## Cerebrospinal fluid proteome of APP-SAA knock-in mice after chronic aducanumab treatment at three doses, with young untreated baseline

APP-SAA triple knock-in mice carry humanised amyloid precursor protein with three familial Alzheimer's mutations and develop amyloid plaques from a few months of age. From about 4.5 to 8.5 months, mice received weekly intraperitoneal injections of either aducanumab or an isotype control antibody. This version of aducanumab is a chimeric anti-amyloid-β antibody carrying a mouse IgG2 Fc with full effector function, and it was given at 1, 3 or 10 mg/kg. Cerebrospinal fluid was collected a week after the last dose, and untreated 3-month-old knock-in mice, sampled before much plaque had formed, serve as a baseline.

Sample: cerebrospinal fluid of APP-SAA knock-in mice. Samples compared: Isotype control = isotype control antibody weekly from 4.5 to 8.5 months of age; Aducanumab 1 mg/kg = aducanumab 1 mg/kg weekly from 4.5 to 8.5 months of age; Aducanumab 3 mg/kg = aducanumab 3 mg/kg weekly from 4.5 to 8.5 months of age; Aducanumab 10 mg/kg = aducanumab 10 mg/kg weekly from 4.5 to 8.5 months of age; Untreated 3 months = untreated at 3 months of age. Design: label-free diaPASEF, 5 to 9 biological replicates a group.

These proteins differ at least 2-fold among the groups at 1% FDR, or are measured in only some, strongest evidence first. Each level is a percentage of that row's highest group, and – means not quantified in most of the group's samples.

Lag3: Isotype control = 100, Aducanumab 1 mg/kg = 96, Aducanumab 3 mg/kg = 89, Aducanumab 10 mg/kg = 83, Untreated 3 months = 47; Trem2: Isotype control = 100, Aducanumab 1 mg/kg = 84, Aducanumab 3 mg/kg = 73, Aducanumab 10 mg/kg = 83, Untreated 3 months = 36; Camk2a: Isotype control = 100, Aducanumab 1 mg/kg = 84, Aducanumab 3 mg/kg = 60, Aducanumab 10 mg/kg = 59, Untreated 3 months = 45; Marcksl1: Isotype control = 37, Aducanumab 1 mg/kg = 62, Aducanumab 3 mg/kg = 41, Aducanumab 10 mg/kg = 62, Untreated 3 months = 100; Ctsz: Isotype control = 100, Aducanumab 1 mg/kg = 87, Aducanumab 3 mg/kg = 91, Aducanumab 10 mg/kg = 76, Untreated 3 months = 49; Col5a1: Isotype control = 49, Aducanumab 1 mg/kg = 70, Aducanumab 3 mg/kg = 56, Aducanumab 10 mg/kg = 59, Untreated 3 months = 100; Snca: Isotype control = 100, Aducanumab 1 mg/kg = 90, Aducanumab 3 mg/kg = 74, Aducanumab 10 mg/kg = 77, Untreated 3 months = 43.

Microglial activation markers (Lag3, Trem2, cathepsin Z) and neuron-derived proteins (Camk2a, alpha-synuclein) are highest in isotype-treated mice and lower with aducanumab, with Lag3 falling steadily with dose. All of them are lowest in young untreated mice, in line with their rise as plaque pathology develops. The baseline group is several months younger than the treated mice, so differences from it reflect age as well as amyloid load: Marcksl1 and collagen V, which peak in the young mice, are both more abundant in developing tissue.